# Protein distribution across cytosol, crude microsome and ribosome-pellet fractions of human HEK 293F cells (rows 1–249 of 1498)

Suspension-grown human HEK 293F cells were broken open gently and split into subcellular fractions. A crude microsome fraction of ER-derived vesicles was pelleted at 10,000 g, and the supernatant was kept as the cytosol. A separate preparation pelleted ribosomes through a 1 M sucrose cushion at high speed. The microsome preparation is the same material used to image ribosome–translocon complexes on native ER membranes by cryo-electron tomography.

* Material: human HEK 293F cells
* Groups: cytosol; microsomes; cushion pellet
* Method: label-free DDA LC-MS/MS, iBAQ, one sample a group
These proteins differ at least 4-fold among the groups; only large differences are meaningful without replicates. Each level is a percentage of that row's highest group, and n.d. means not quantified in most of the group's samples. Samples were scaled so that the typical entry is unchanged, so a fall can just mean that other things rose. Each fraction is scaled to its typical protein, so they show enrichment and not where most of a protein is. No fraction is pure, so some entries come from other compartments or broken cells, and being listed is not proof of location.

| symbol | protein name | cytosol | microsomes | cushion pellet |
| --- | --- | --- | --- | --- |
| EEF1A1/EEF1A1P5 | Elongation factor 1-alpha 1 | 37 | 21 | 100 |
| RPL22 | Large ribosomal subunit protein eL22 | 8 | 10 | 100 |
| ACTG1 | Actin, cytoplasmic 2 | 62 | 100 | 12 |
| RPS8 | Small ribosomal subunit protein eS8 | 7 | 11 | 100 |
| RPS9 | Small ribosomal subunit protein uS4 | 8 | 13 | 100 |
| RPSA | Small ribosomal subunit protein uS2 | 8 | 10 | 100 |
| RPL18 | Large ribosomal subunit protein eL18 | 5 | 14 | 100 |
| RPL7 | Large ribosomal subunit protein uL30 | 5 | 12 | 100 |
| RPS3 | Small ribosomal subunit protein uS3 | 8 | 11 | 100 |
| HSPD1 | 60 kDa heat shock protein, mitochondrial | <1 | 100 | 2 |
| RPL6 | Large ribosomal subunit protein eL6 | 8 | 12 | 100 |
| RPL7A | Large ribosomal subunit protein eL8 | 7 | 18 | 100 |
| RPS14 | Small ribosomal subunit protein uS11 | 15 | 22 | 100 |
| RPL11 | Large ribosomal subunit protein uL5 | 7 | 10 | 100 |
| RPS4X/RPS4Y2 | Small ribosomal subunit protein eS4, X isoform | 10 | 14 | 100 |
| RPS6 | Small ribosomal subunit protein eS6 | 7 | 12 | 100 |
| RPS15A | Small ribosomal subunit protein uS8 | 7 | 12 | 100 |
| RPLP0/RPLP0P6 | Large ribosomal subunit protein uL10 | 10 | 15 | 100 |
| RPL27A | Large ribosomal subunit protein uL15 | 6 | 9 | 100 |
| RPL31 | Large ribosomal subunit protein eL31 | 7 | 15 | 100 |
| RPL24 | Large ribosomal subunit protein eL24 | 6 | 10 | 100 |
| RPS11 | Small ribosomal subunit protein uS17 | 8 | 12 | 100 |
| RPS24 | Small ribosomal subunit protein eS24 | 7 | 9 | 100 |
| HSPE1 | 10 kDa heat shock protein, mitochondrial | <1 | 100 | 1 |
| H2BC26/H2BC21/H2BC3/… | Histone H2B type 3-B | 3 | 100 | 6 |
| RPL4 | Large ribosomal subunit protein uL4 | 8 | 13 | 100 |
| ENO1 | Alpha-enolase | 100 | 15 | 16 |
| RPL15 | Large ribosomal subunit protein eL15 | 4 | 9 | 100 |
| RPS27 | Small ribosomal subunit protein eS27 | 9 | 13 | 100 |
| RPS28 | Small ribosomal subunit protein eS28 | 12 | 22 | 100 |
| RPS18 | Small ribosomal subunit protein uS13 | 7 | 16 | 100 |
| RPS16 | Small ribosomal subunit protein uS9 | 8 | 12 | 100 |
| RPL28 | Large ribosomal subunit protein eL28 | 8 | 12 | 100 |
| RPL5 | Large ribosomal subunit protein uL18 | 9 | 13 | 100 |
| RPS7 | Small ribosomal subunit protein eS7 | 13 | 16 | 100 |
| RPS13 | Small ribosomal subunit protein uS15 | 6 | 14 | 100 |
| RACK1 | Small ribosomal subunit protein RACK1 | 10 | 11 | 100 |
| RPL8 | Large ribosomal subunit protein uL2 | 6 | 11 | 100 |
| RPL14 | Large ribosomal subunit protein eL14 | 6 | 10 | 100 |
| RPL13 | Large ribosomal subunit protein eL13 | 6 | 24 | 100 |
| RPS25 | Small ribosomal subunit protein eS25 | 5 | 29 | 100 |
| HSP90AA1 | Heat shock protein HSP 90-alpha | 100 | 17 | 13 |
| RPL27 | Large ribosomal subunit protein eL27 | 6 | 16 | 100 |
| RPL3 | Large ribosomal subunit protein uL3 | 8 | 11 | 100 |
| RPL13A | Large ribosomal subunit protein uL13 | 7 | 17 | 100 |
| LDHB | L-lactate dehydrogenase B chain | 100 | 14 | 13 |
| RPL23 | Large ribosomal subunit protein uL14 | 9 | 15 | 100 |
| RPS2 | Small ribosomal subunit protein uS5 | 7 | 12 | 100 |
| H3-3A/H3C1/H3-5/… | Histone H3.3 | <1 | 100 | 6 |
| RPLP2 | Large ribosomal subunit protein P2 | 11 | 21 | 100 |
| RPL9 | Large ribosomal subunit protein uL6 | 10 | 15 | 100 |
| TUBA1B/TUBA4A | Tubulin alpha-1B chain | 100 | 17 | 12 |
| TUBB4B | Tubulin beta-4B chain | 100 | 15 | 9 |
| RPL23A | Large ribosomal subunit protein uL23 | 7 | 30 | 100 |
| RPL26/RPL26L1 | Large ribosomal subunit protein uL24 | 6 | 23 | 100 |
| RPS12 | Small ribosomal subunit protein eS12 | 10 | 17 | 100 |
| RPS3A | Small ribosomal subunit protein eS1 | 8 | 16 | 100 |
| GAPDH | Glyceraldehyde-3-phosphate dehydrogenase | 86 | 15 | 100 |
| RPL29 | Large ribosomal subunit protein eL29 | 7 | 19 | 100 |
| RPL35A | Large ribosomal subunit protein eL33 | 8 | 15 | 100 |
| RPL12 | Large ribosomal subunit protein uL11 | 9 | 15 | 100 |
| RPL21 | Large ribosomal subunit protein eL21 | 10 | 18 | 100 |
| SERBP1 | SERPINE1 mRNA-binding protein 1 | 6 | 9 | 100 |
| H2AZ2/H2AZ1 | Histone H2A.V | 1 | 100 | 9 |
| HSP90B1 | Endoplasmin | 14 | 100 | 13 |
| RPS19 | Small ribosomal subunit protein eS19 | 8 | 14 | 100 |
| RPL10A | Large ribosomal subunit protein uL1 | 7 | 14 | 100 |
| YBX3 | Y-box-binding protein 3 | 13 | 14 | 100 |
| FKBP3 | Peptidyl-prolyl cis-trans isomerase FKBP3 | 7 | 10 | 100 |
| PA2G4 | Proliferation-associated protein 2G4 | 11 | 9 | 100 |
| RPS21 | Small ribosomal subunit protein eS21 | 14 | 26 | 100 |
| RPL10 | Ribosomal protein L10 | 6 | 14 | 100 |
| RPL19 | Large ribosomal subunit protein eL19 | 7 | 32 | 100 |
| PFN1 | Profilin-1 | 100 | 19 | 11 |
| CKB | Creatine kinase B-type | 100 | 13 | 8 |
| COX20 | Cytochrome c oxidase assembly protein COX20, mitochondrial | 6 | <1 | 100 |
| HSPA5 | Endoplasmic reticulum chaperone BiP | 4 | 100 | 13 |
| SSBP1 | Single-stranded DNA-binding protein, mitochondrial | n.d. | 100 | <1 |
| C1QBP | Complement component 1 Q subcomponent-binding protein, mitochondrial | <1 | 100 | <1 |
| H1-2 | Histone H1.2 | 3 | 100 | 31 |
| PPIB | Peptidyl-prolyl cis-trans isomerase B | 2 | 100 | 17 |
| HNRNPD | Heterogeneous nuclear ribonucleoprotein D0 | 18 | 19 | 100 |
| SLC25A6 | ADP/ATP translocase 3 | <1 | 100 | <1 |
| ATP5F1A | ATP synthase F(1) complex subunit alpha, mitochondrial | <1 | 100 | <1 |
| H2AC20/H2AC18 | Histone H2A type 2-C | 1 | 100 | 6 |
| IGF2BP1 | Insulin-like growth factor 2 mRNA-binding protein 1 | 8 | 13 | 100 |
| PHB1 | Prohibitin 1 | n.d. | 100 | <1 |
| ATP5F1B | ATP synthase F(1) complex subunit beta, mitochondrial | <1 | 100 | <1 |
| HNRNPA2B1 | Heterogeneous nuclear ribonucleoproteins A2/B1 | 13 | 34 | 100 |
| PTMA | Prothymosin alpha | 100 | 8 | 15 |
| CALR | Calreticulin | 7 | 100 | 11 |
| VIM | Vimentin | 100 | 59 | 6 |
| HSP90AB1 | Heat shock protein HSP 90-beta | 100 | 16 | 12 |
| VDAC1 | Non-selective voltage-gated ion channel VDAC1 | <1 | 100 | <1 |
| TPI1 | Triosephosphate isomerase | 100 | 12 | 14 |
| PHB2 | Prohibitin-2 | <1 | 100 | 1 |
| PDIA6 | Protein disulfide-isomerase A6 | 4 | 100 | 9 |
| H4C1 | Histone H4 | <1 | 100 | 8 |
| RAN | GTP-binding nuclear protein Ran | 100 | 32 | 20 |
| HSPA9 | Stress-70 protein, mitochondrial | <1 | 100 | <1 |
| RPL30 | Large ribosomal subunit protein eL30 | 12 | 17 | 100 |
| PABPC1 | Polyadenylate-binding protein 1 | 11 | 10 | 100 |
| PDIA4 | Protein disulfide-isomerase A4 | 4 | 100 | 9 |
| RPS20 | Small ribosomal subunit protein uS10 | 13 | 23 | 100 |
| TUBB | Tubulin beta chain | 100 | 17 | 7 |
| RPL34 | Large ribosomal subunit protein eL34 | 2 | 16 | 100 |
| HNRNPA1/HNRNPA1L2 | Heterogeneous nuclear ribonucleoprotein A1 | 18 | 30 | 100 |
| MDH2 | Malate dehydrogenase, mitochondrial | <1 | 100 | 2 |
| LDHA | L-lactate dehydrogenase A chain | 100 | 14 | 16 |
| RPS5 | Small ribosomal subunit protein uS7 | 11 | 24 | 100 |
| P4HB | Protein disulfide-isomerase | 4 | 100 | 10 |
| TXN | Thioredoxin | 100 | 17 | 28 |
| GSTP1 | Glutathione S-transferase P | 100 | 13 | 10 |
| PDIA3 | Protein disulfide-isomerase A3 | 2 | 100 | 11 |
| YBX1 | Y-box-binding protein 1 | 20 | 27 | 100 |
| PRKCSH | Glucosidase 2 subunit beta | 5 | 100 | 8 |
| PKM | Pyruvate kinase PKM | 100 | 11 | 25 |
| NME2 | Nucleoside diphosphate kinase B | 100 | 23 | 13 |
| RAB7A | Ras-related protein Rab-7a | 9 | 100 | 5 |
| ILF3 | Interleukin enhancer-binding factor 3 | 10 | 11 | 100 |
| CANX | Calnexin | 1 | 100 | 12 |
| FUS | RNA-binding protein FUS | 9 | 20 | 100 |
| CFL1 | Cofilin-1 | 100 | 61 | 7 |
| ETFB | Electron transfer flavoprotein subunit beta | <1 | 100 | n.d. |
| VDAC2 | Non-selective voltage-gated ion channel VDAC2 | <1 | 100 | 2 |
| SFPQ | Splicing factor, proline- and glutamine-rich | 5 | 17 | 100 |
| RTCB | RNA-splicing ligase RtcB homolog | 9 | 10 | 100 |
| SYNCRIP | Heterogeneous nuclear ribonucleoprotein Q | 10 | 16 | 100 |
| NONO | Non-POU domain-containing octamer-binding protein | 6 | 12 | 100 |
| MT-CO2 | Cytochrome c oxidase subunit 2 | <1 | 100 | <1 |
| DDX5 | Probable ATP-dependent RNA helicase DDX5 | 10 | 13 | 100 |
| RPS23 | Small ribosomal subunit protein uS12 | 9 | 12 | 100 |
| MIF | Macrophage migration inhibitory factor | 100 | 19 | 8 |
| ILF2 | Interleukin enhancer-binding factor 2 | 10 | 9 | 100 |
| PRDX3 | Thioredoxin-dependent peroxide reductase, mitochondrial | <1 | 100 | <1 |
| FARSB | Phenylalanine--tRNA ligase beta subunit | 6 | 6 | 100 |
| GOT2 | Aspartate aminotransferase, mitochondrial | <1 | 100 | <1 |
| PTBP1 | Polypyrimidine tract-binding protein 1 | 14 | 21 | 100 |
| HNRNPAB | Heterogeneous nuclear ribonucleoprotein A/B | 15 | 24 | 100 |
| UCHL1 | Ubiquitin carboxyl-terminal hydrolase isozyme L1 | 100 | 10 | 26 |
| RPL18A | Large ribosomal subunit protein eL20 | 12 | 16 | 100 |
| ALDOA | Fructose-bisphosphate aldolase A | 100 | 16 | 33 |
| HNRNPC | Heterogeneous nuclear ribonucleoprotein C | 11 | 39 | 100 |
| SNU13 | NHP2-like protein 1 | 100 | 16 | 29 |
| ARHGDIA | Rho GDP-dissociation inhibitor 1 | 100 | 17 | 13 |
| EDF1 | Endothelial differentiation-related factor 1 | 3 | 7 | 100 |
| DDX3X | ATP-dependent RNA helicase DDX3X | 15 | 26 | 100 |
| SOD1 | Superoxide dismutase [Cu-Zn] | 100 | 18 | 18 |
| CCT8 | T-complex protein 1 subunit theta | 100 | 32 | 18 |
| EIF3C/EIF3CL | Eukaryotic translation initiation factor 3 subunit C | 16 | 15 | 100 |
| TUFM | Elongation factor Tu, mitochondrial | <1 | 100 | <1 |
| PRDX2 | Peroxiredoxin-2 | 100 | 19 | 35 |
| RPS15 | Small ribosomal subunit protein uS19 | 13 | 17 | 100 |
| FARSA | Phenylalanine--tRNA ligase alpha subunit | 7 | 7 | 100 |
| RPL17 | Large ribosomal subunit protein uL22 | 14 | 23 | 100 |
| PRDX4 | Peroxiredoxin-4 | 5 | 100 | 10 |
| ETFA | Electron transfer flavoprotein subunit alpha, mitochondrial | n.d. | 100 | <1 |
| MTHFD1 | C-1-tetrahydrofolate synthase, cytoplasmic | 36 | 5 | 100 |
| RAB1A | Ras-related protein Rab-1A | 20 | 100 | 6 |
| YWHAE | 14-3-3 protein epsilon | 100 | 64 | 20 |
| HNRNPM | Heterogeneous nuclear ribonucleoprotein M | 27 | 23 | 100 |
| DHX9 | ATP-dependent RNA helicase A | 10 | 12 | 100 |
| LRRC59 | Leucine-rich repeat-containing protein 59 | 2 | 100 | 9 |
| RPL35 | Large ribosomal subunit protein uL29 | 8 | 98 | 100 |
| ARF1/ARF3 | ADP-ribosylation factor 1 | 100 | 55 | 3 |
| PRDX6 | Peroxiredoxin-6 | 100 | 12 | 9 |
| CALU | Calumenin | 4 | 100 | 7 |
| GLO1 | Lactoylglutathione lyase | 100 | 13 | 10 |
| SND1 | Staphylococcal nuclease domain-containing protein 1 | 4 | 37 | 100 |
| CIRBP | Cold-inducible RNA-binding protein | 13 | 14 | 100 |
| PABPC4 | Polyadenylate-binding protein 4 | 11 | 10 | 100 |
| RPL36 | Large ribosomal subunit protein eL36 | 7 | 100 | 78 |
| SFXN1 | Sideroflexin-1 | n.d. | 100 | 1 |
| PARK7 | Parkinson disease protein 7 | 100 | 28 | 6 |
| CS | Citrate synthase, mitochondrial | <1 | 100 | 1 |
| PIN4 | Peptidyl-prolyl cis-trans isomerase NIMA-interacting 4 | 14 | 29 | 100 |
| SLC25A5 | ADP/ATP translocase 2 | n.d. | 100 | 2 |
| SLC25A3 | Solute carrier family 25 member 3 | 1 | 100 | 3 |
| PGK1 | Phosphoglycerate kinase 1 | 100 | 12 | 21 |
| CCT6A | T-complex protein 1 subunit zeta | 100 | 25 | 15 |
| RPS26/RPS26P11 | Small ribosomal subunit protein eS26 | 8 | 82 | 100 |
| GANAB | Neutral alpha-glucosidase AB | 6 | 100 | 8 |
| CYB5R3 | NADH-cytochrome b5 reductase 3 | <1 | 100 | 5 |
| CCT5 | T-complex protein 1 subunit epsilon | 100 | 32 | 13 |
| RPN2 | Dolichyl-diphosphooligosaccharide--protein glycosyltransferase subunit 2 | <1 | 100 | 12 |
| XRCC5 | X-ray repair cross-complementing protein 5 | 41 | 19 | 100 |
| SERPINH1 | Serpin H1 | 4 | 100 | 9 |
| SRSF3 | Serine/arginine-rich splicing factor 3 | 17 | 51 | 100 |
| SEC61B | Protein transport protein Sec61 subunit beta | n.d. | 100 | 11 |
| RPN1 | Dolichyl-diphosphooligosaccharide--protein glycosyltransferase subunit 1 | <1 | 100 | 9 |
| MSN | Moesin | 20 | 100 | 2 |
| RPL32 | Large ribosomal subunit protein eL32 | 4 | 36 | 100 |
| PEBP1 | Phosphatidylethanolamine-binding protein 1 | 100 | 16 | 17 |
| PAICS | Bifunctional phosphoribosylaminoimidazole carboxylase/phosphoribosylaminoimidazole succinocarboxamide synthetase | 100 | 7 | 9 |
| ABCE1 | ATP-binding cassette sub-family E member 1 | 17 | 12 | 100 |
| CCT2 | T-complex protein 1 subunit beta | 100 | 37 | 15 |
| DDX1 | ATP-dependent RNA helicase DDX1 | 10 | 10 | 100 |
| PGAM1/PGAM2 | Phosphoglycerate mutase 1 | 100 | 16 | 7 |
| CCT7 | T-complex protein 1 subunit eta | 100 | 27 | 15 |
| ATP5F1C | ATP synthase F(1) complex subunit gamma, mitochondrial | n.d. | 100 | <1 |
| YTHDF2 | YTH domain-containing family protein 2 | 7 | 6 | 100 |
| RAB6B | Ras-related protein Rab-6B | 17 | 100 | 5 |
| ABCF2 | ATP-binding cassette sub-family F member 2 | 8 | 8 | 100 |
| PCNA | Proliferating cell nuclear antigen | 100 | 33 | 22 |
| IGF2BP3 | Insulin-like growth factor 2 mRNA-binding protein 3 | 9 | 14 | 100 |
| HSD17B4 | Peroxisomal multifunctional enzyme type 2 | <1 | 100 | 25 |
| AHCY | Adenosylhomocysteinase | 100 | 7 | 8 |
| RCN1 | Reticulocalbin-1 | 4 | 100 | 2 |
| EWSR1 | RNA-binding protein EWS | 8 | 13 | 100 |
| PLS3 | Plastin-3 | 100 | 97 | 9 |
| OAT | Ornithine aminotransferase, mitochondrial | n.d. | 100 | <1 |
| FKBP1A | Peptidyl-prolyl cis-trans isomerase FKBP1A | 100 | 15 | 11 |
| TCP1 | T-complex protein 1 subunit alpha | 100 | 31 | 13 |
| SET/SETSIP | Protein SET | 100 | 15 | 13 |
| FKBP4 | Peptidyl-prolyl cis-trans isomerase FKBP4 | 100 | 13 | 6 |
| TRAP1 | Heat shock protein 75 kDa, mitochondrial | <1 | 100 | 1 |
| CAPRIN1 | Caprin-1 | 17 | 29 | 100 |
| RAB5C | Ras-related protein Rab-5C | 19 | 100 | 5 |
| EIF3F | Eukaryotic translation initiation factor 3 subunit F | 30 | 16 | 100 |
| EIF3B | Eukaryotic translation initiation factor 3 subunit B | 28 | 14 | 100 |
| CALM3/CALM2/CALM1 | Calmodulin-3 | 86 | 100 | 12 |
| RTF2 | Replication termination factor 2 | 3 | 6 | 100 |
| EIF2AK2 | Interferon-induced, double-stranded RNA-activated protein kinase | 8 | 9 | 100 |
| RAP1A | Ras-related protein Rap-1A | 3 | 100 | 2 |
| PTGES3 | Prostaglandin E synthase 3 | 100 | 21 | 9 |
| ACTC1/ACTG2/ACTA2 | Actin, alpha cardiac muscle 1 | 47 | 100 | 8 |
| STAU1 | Double-stranded RNA-binding protein Staufen homolog 1 | 8 | 8 | 100 |
| CTSD | Cathepsin D | <1 | 100 | 1 |
| ERP29 | Endoplasmic reticulum resident protein 29 | 4 | 100 | 7 |
| ATP5F1D | ATP synthase F(1) complex subunit delta, mitochondrial | n.d. | 100 | 21 |
| GNB2/GNB4 | Guanine nucleotide-binding protein G(I)/G(S)/G(T) subunit beta-2 | 4 | 100 | 4 |
| ATP1A1 | Sodium/potassium-transporting ATPase subunit alpha-1 | 1 | 100 | <1 |
| CYCS | Cytochrome c | 1 | 100 | 3 |
| ACLY | ATP-citrate synthase | 100 | 20 | 20 |
| HACD3 | Very-long-chain (3R)-3-hydroxyacyl-CoA dehydratase 3 | 1 | 100 | 8 |
| DLD | Dihydrolipoyl dehydrogenase, mitochondrial | 1 | 100 | 2 |
| FXR1 | RNA-binding protein FXR1 | 8 | 12 | 100 |
| DRG1 | Developmentally-regulated GTP-binding protein 1 | 9 | 17 | 100 |
| TMED10 | Transmembrane emp24 domain-containing protein 10 | 2 | 100 | 7 |
| UBA1 | Ubiquitin-like modifier-activating enzyme 1 | 100 | 12 | 7 |
| SHMT2 | Serine hydroxymethyltransferase, mitochondrial | 1 | 100 | 2 |
| CCT3 | T-complex protein 1 subunit gamma | 100 | 33 | 16 |
| ATP2A2 | Sarcoplasmic/endoplasmic reticulum calcium ATPase 2 | <1 | 100 | 8 |
| TOMM40 | Mitochondrial import receptor subunit TOM40 homolog | n.d. | 100 | 2 |
| UBAP2L | Ubiquitin-associated protein 2-like | 12 | 14 | 100 |
| RAB11B | Ras-related protein Rab-11B | 29 | 100 | 2 |
| TKT | Transketolase | 100 | 18 | 63 |
| MESD | LRP chaperone MESD | 2 | 100 | 4 |
| ACOT13 | Acyl-coenzyme A thioesterase 13 | n.d. | 100 | 7 |

Ribosomal proteins of both subunits peak in the sucrose cushion pellet, along with elongation factor 1-alpha, which binds elongating ribosomes. The microsome fraction is crude: mitochondrial proteins such as HSPD1, HSPE1 and AIFM1, as well as histones, peak there beside ER membranes. Soluble enzymes and regulators such as alpha-enolase, stathmin and proteasome subunit PSMD8 peak in the cytosol.